# Proteomes of hypervirulent Klebsiella pneumoniae ST23 strain SGH10: wild type, ppk1 and ppx mutant colonies

Colonies of the hypervirulent K. pneumoniae strain SGH10, a sequence type 23 isolate, were taken from LB agar plates grown at 37 °C, and whole-cell protein was profiled for the wild type and two deletion mutants. Polyphosphate kinase 1 (PPK1) builds inorganic polyphosphate chains from ATP, while exopolyphosphatase (PPX) breaks them down, so the two mutants disturb polyphosphate metabolism in opposite directions. Polyphosphate is linked to the stringent response, stress survival, biofilm and capsule formation, and virulence.

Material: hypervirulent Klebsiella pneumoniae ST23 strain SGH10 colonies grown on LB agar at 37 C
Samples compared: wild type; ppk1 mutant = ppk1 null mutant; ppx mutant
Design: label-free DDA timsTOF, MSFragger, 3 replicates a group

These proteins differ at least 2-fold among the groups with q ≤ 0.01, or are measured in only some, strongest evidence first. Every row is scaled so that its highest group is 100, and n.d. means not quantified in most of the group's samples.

Zinc resistance-associated protein (AUB50266.1): wild type = 100, ppk1 mutant = 85, ppx mutant = 3; Gamma-aminobutyrate:alpha-ketoglutarate aminotransferase (AUB45703.1): wild type = 12, ppk1 mutant = 11, ppx mutant = 100; 4-hydroxyphenylacetate 3-monooxygenase (AUB49838.1): wild type = 71, ppk1 mutant = 100, ppx mutant = 3; Ribose ABC transporter, periplasmic ribose-binding protein RbsB (AUB47984.1): wild type = 100, ppk1 mutant = 97, ppx mutant = 4; Thiazole biosynthesis protein ThiG (AUB50277.1): wild type = 3, ppk1 mutant = 5, ppx mutant = 100; Acetyl-CoA acetyltransferase (AUB48251.1): wild type = 100, ppk1 mutant = 78, ppx mutant = 4; Ferrichrome-iron receptor (AUB48421.1): wild type = 5, ppk1 mutant = 14, ppx mutant = 100; Hydroxyethylthiazole kinase (AUB47001.1): wild type = 5, ppk1 mutant = 9, ppx mutant = 100; Isocitrate lyase (AUB50257.1): wild type = 82, ppk1 mutant = 100, ppx mutant = 8; putative fimbrial-like protein (AUB46238.1): wild type = 51, ppk1 mutant = 18, ppx mutant = 100; Acetate permease ActP (cation/acetate symporter) (AUB50167.1): wild type = 100, ppk1 mutant = 64, ppx mutant = 8; Succinate-semialdehyde dehydrogenase (AUB48075.1): wild type = 12, ppk1 mutant = 15, ppx mutant = 100; Phenylacetate-coenzyme A ligase (AUB48250.1): wild type = 91, ppk1 mutant = 100, ppx mutant = 14; Thiamin-phosphate pyrophosphorylase (AUB50275.1): wild type = 13, ppk1 mutant = 9, ppx mutant = 100; hypothetical protein SGH10_000838 (AUB46236.1): wild type = 52, ppk1 mutant = 20, ppx mutant = 100; Malate synthase (AUB50258.1): wild type = 100, ppk1 mutant = 98, ppx mutant = 13; Nucleoside-diphosphate-sugar epimerase (AUB45964.1): wild type = 100, ppk1 mutant = 83, ppx mutant = 11; Aldehyde dehydrogenase (AUB48262.1): wild type = 77, ppk1 mutant = 100, ppx mutant = 18; 3,4-dihydroxyphenylacetate 2,3-dioxygenase (AUB49832.1): wild type = 99, ppk1 mutant = 100, ppx mutant = 19; Putative phosphosugar isomerase (AUB49171.1): wild type = 54, ppk1 mutant = 100, ppx mutant = 21; Putrescine aminotransferase (AUB46026.1): wild type = 80, ppk1 mutant = 100, ppx mutant = 21; Manganese catalase (AUB48522.1): wild type = 100, ppk1 mutant = 94, ppx mutant = 22; Putative exported protein precursor (AUB49845.1): wild type = 20, ppk1 mutant = 21, ppx mutant = 100; Dethiobiotin synthetase (AUB48923.1): wild type = 15, ppk1 mutant = 27, ppx mutant = 100; Biotin synthase (AUB48926.1): wild type = 21, ppk1 mutant = 24, ppx mutant = 100; Pyruvate decarboxylase (AUB46804.1): wild type = 92, ppk1 mutant = 100, ppx mutant = 24; Hemin transport protein HmuS (AUB46417.1): wild type = n.d., ppk1 mutant = 16, ppx mutant = 100; Protein YciE (AUB48523.1): wild type = 100, ppk1 mutant = 45, ppx mutant = 17; Aldehyde dehydrogenase B (AUB49509.1): wild type = 100, ppk1 mutant = 88, ppx mutant = 29; L-asparagine permease (AUB47809.1): wild type = 23, ppk1 mutant = 72, ppx mutant = 100.
Phenylacetaldehyde dehydrogenase (AUB48266.1): wild type = 100, ppk1 mutant = 96, ppx mutant = 25; Cell division protein DivIC (FtsB), stabilizes FtsL against RasP cleavage (AUB46397.1): wild type = 22, ppk1 mutant = 85, ppx mutant = 100; Autoinducer 2 (AI-2) aldolase LsrF (AUB46024.1): wild type = 100, ppk1 mutant = 87, ppx mutant = 31; Membrane-bound lytic murein transglycosylase A precursor (AUB46339.1): wild type = 18, ppk1 mutant = n.d., ppx mutant = 100; Polymyxin resistance protein ArnC, glycosyl transferase (AUB45682.1): wild type = 22, ppk1 mutant = 23, ppx mutant = 100; Inositol transport system sugar-binding protein (AUB49220.1): wild type = 73, ppk1 mutant = 100, ppx mutant = 31; Gamma-aminobutyrate:alpha-ketoglutarate aminotransferase (AUB49510.1): wild type = 93, ppk1 mutant = 100, ppx mutant = 28; Trehalose-6-phosphate hydrolase (AUB50005.1): wild type = 100, ppk1 mutant = 97, ppx mutant = 28; Carbon starvation induced protein CsiD (AUB49507.1): wild type = 84, ppk1 mutant = 100, ppx mutant = 28; Maltoporin (maltose/maltodextrin high-affinity receptor, phage lambda receptor protein) (AUB49213.1): wild type = 78, ppk1 mutant = 100, ppx mutant = 27; L-proline glycine betaine ABC transport system permease protein ProV (AUB46495.1): wild type = 33, ppk1 mutant = 29, ppx mutant = 100; Protein YciF (AUB48524.1): wild type = 100, ppk1 mutant = 79, ppx mutant = 26; D-mannonate oxidoreductase (AUB48134.1): wild type = 77, ppk1 mutant = 100, ppx mutant = 23; Putative ABC transporter, periplasmmic iron binding protein precursor (AUB47625.1): wild type = 95, ppk1 mutant = 100, ppx mutant = 31; PTS system, trehalose-specific IIB component (AUB50004.1): wild type = 80, ppk1 mutant = 100, ppx mutant = 36; Dipeptide-binding ABC transporter, periplasmic substrate-binding component (AUB45624.1): wild type = 100, ppk1 mutant = 88, ppx mutant = 31; Phenylacetic acid degradation protein PaaY (AUB48248.1): wild type = 100, ppk1 mutant = 76, ppx mutant = 34; Oxidoreductase (AUB47866.1): wild type = 100, ppk1 mutant = 77, ppx mutant = 27; Autoinducer 2 (AI-2) ABC transport system, periplasmic AI-2 binding protein LsrB (AUB46023.1): wild type = 98, ppk1 mutant = 100, ppx mutant = 39; Mannonate dehydratase (AUB45904.1): wild type = 79, ppk1 mutant = 100, ppx mutant = 34; Sulfate adenylyltransferase subunit 1 (AUB46394.1): wild type = 32, ppk1 mutant = 43, ppx mutant = 100; UDP-glucuronic acid oxidase (UDP-4-keto-hexauronic acid decarboxylating) (AUB45683.1): wild type = 42, ppk1 mutant = 33, ppx mutant = 100; Translation elongation factor G (AUB47080.1): wild type = 80, ppk1 mutant = 100, ppx mutant = 37; Gamma-glutamyl-aminobutyraldehyde dehydrogenase (AUB48705.1): wild type = 100, ppk1 mutant = 83, ppx mutant = 33; alpha-dextrin endo-1,6-alpha-glucosidase precursor (pullulanase precursor) (AUB49601.1): wild type = 100, ppk1 mutant = 44, ppx mutant = 32; Succinylglutamic semialdehyde dehydrogenase (AUB48449.1): wild type = 100, ppk1 mutant = 100, ppx mutant = 37; C-terminal domain of YdeJ (AUB48123.1): wild type = 100, ppk1 mutant = 77, ppx mutant = 31; Thiamin ABC transporter, substrate-binding component (AUB49701.1): wild type = 39, ppk1 mutant = 33, ppx mutant = 100; Dipeptide transport ATP-binding protein DppD (AUB45627.1): wild type = 79, ppk1 mutant = 100, ppx mutant = 38; Glucosamine--fructose-6-phosphate aminotransferase [isomerizing] (AUB49809.1): wild type = 89, ppk1 mutant = 100, ppx mutant = 30.
L-2-hydroxyglutarate oxidase (AUB49508.1): wild type = 90, ppk1 mutant = 100, ppx mutant = 36; putative lipoprotein (AUB46343.1): wild type = 100, ppk1 mutant = 85, ppx mutant = 35; hypothetical protein SGH10_002614 (AUB47979.1): wild type = 72, ppk1 mutant = 100, ppx mutant = 31; L-lactate dehydrogenase (AUB45575.1): wild type = 40, ppk1 mutant = 37, ppx mutant = 100; Glucosamine--fructose-6-phosphate aminotransferase [isomerizing] (AUB49808.1): wild type = 100, ppk1 mutant = 80, ppx mutant = 39; hypothetical protein SGH10_001110 (AUB46502.1): wild type = 100, ppk1 mutant = 72, ppx mutant = 40; 5-carboxymethyl-2-oxo-hex-3- ene-1,7-dioate decarboxylase (AUB49829.1): wild type = 83, ppk1 mutant = 100, ppx mutant = 34; hypothetical protein SGH10_003216 (AUB48581.1): wild type = 100, ppk1 mutant = 95, ppx mutant = 41; Exopolyphosphatase (AUB46721.1): wild type = 43, ppk1 mutant = n.d., ppx mutant = 100; hypothetical protein SGH10_002594 (AUB47959.1): wild type = 59, ppk1 mutant = 100, ppx mutant = 39; ThiJ/PfpI family protein (AUB48328.1): wild type = 100, ppk1 mutant = 93, ppx mutant = 37; Acetyl-coenzyme A synthetase (AUB50165.1): wild type = 100, ppk1 mutant = 100, ppx mutant = 46; Fe(2+)/alpha-ketoglutarate-dependent dioxygenase LpxO (AUB46508.1): wild type = 39, ppk1 mutant = 63, ppx mutant = 100; Dipeptide transport ATP-binding protein DppF (AUB45628.1): wild type = 76, ppk1 mutant = 100, ppx mutant = 42; ClbD 3-hydroxyacyl-coa dehydrogenase (AUB47110.1): wild type = 100, ppk1 mutant = 72, ppx mutant = 37; Cyclohexadienyl dehydratase (AUB46529.1): wild type = 41, ppk1 mutant = 56, ppx mutant = 100; Sulfate adenylyltransferase subunit 2 (AUB46393.1): wild type = 43, ppk1 mutant = 48, ppx mutant = 100; Methylglyoxal reductase, acetol producing (AUB46100.1): wild type = 100, ppk1 mutant = 72, ppx mutant = 45; 4-aminobutyraldehyde dehydrogenase (AUB47790.1): wild type = 91, ppk1 mutant = 100, ppx mutant = 45; Putative membrane protein (AUB46939.1): wild type = 46, ppk1 mutant = 50, ppx mutant = 100; Succinylarginine dihydrolase (AUB48448.1): wild type = 100, ppk1 mutant = 95, ppx mutant = 40; L-proline glycine betaine binding ABC transporter protein ProX (AUB46493.1): wild type = 48, ppk1 mutant = 50, ppx mutant = 100; Isochorismatase (AUB49099.1): wild type = 43, ppk1 mutant = 79, ppx mutant = 100; Formate dehydrogenase O beta subunit (AUB50443.1): wild type = 100, ppk1 mutant = 83, ppx mutant = 46; Glycerol-3-phosphate ABC transporter (AUB45715.1): wild type = 100, ppk1 mutant = 100, ppx mutant = 50; Trehalase (AUB47345.1): wild type = 100, ppk1 mutant = 87, ppx mutant = 49; Cytoplasmic alpha-amylase (AUB47225.1): wild type = 100, ppk1 mutant = 80, ppx mutant = 47; Malate dehydrogenase (AUB45880.1): wild type = 100, ppk1 mutant = 66, ppx mutant = 49; hypothetical protein SGH10_002624 (AUB47989.1): wild type = 100, ppk1 mutant = 96, ppx mutant = 50; Short-chain dehydrogenase/reductase SDR (AUB46531.1): wild type = 90, ppk1 mutant = 100, ppx mutant = 50.
L-2,4-diaminobutyrate decarboxylase (AUB47911.1): wild type = 48, ppk1 mutant = 55, ppx mutant = 100; Autoinducer 2 (AI-2) kinase LsrK (AUB46018.1): wild type = 97, ppk1 mutant = 100, ppx mutant = 48; Choline dehydrogenase (AUB49129.1): wild type = 67, ppk1 mutant = 50, ppx mutant = 100; Fructose-specific phosphocarrier protein HPr (AUB48025.1): wild type = 79, ppk1 mutant = 100, ppx mutant = 48.

The ppk1 mutant looks much like the wild type. The ppx mutant stands apart: the glyoxylate-shunt enzymes isocitrate lyase and malate synthase, acetate permease, and enzymes of phenylacetate and 4-hydroxyphenylacetate breakdown are lower in it, whereas thiamine and biotin biosynthesis enzymes and iron and heme uptake proteins (ferrichrome-iron receptor, HmuS) are higher. Because the bacteria were picked straight from plate colonies, part of this pattern may reflect a difference in growth or starvation state rather than a direct effect of the mutation.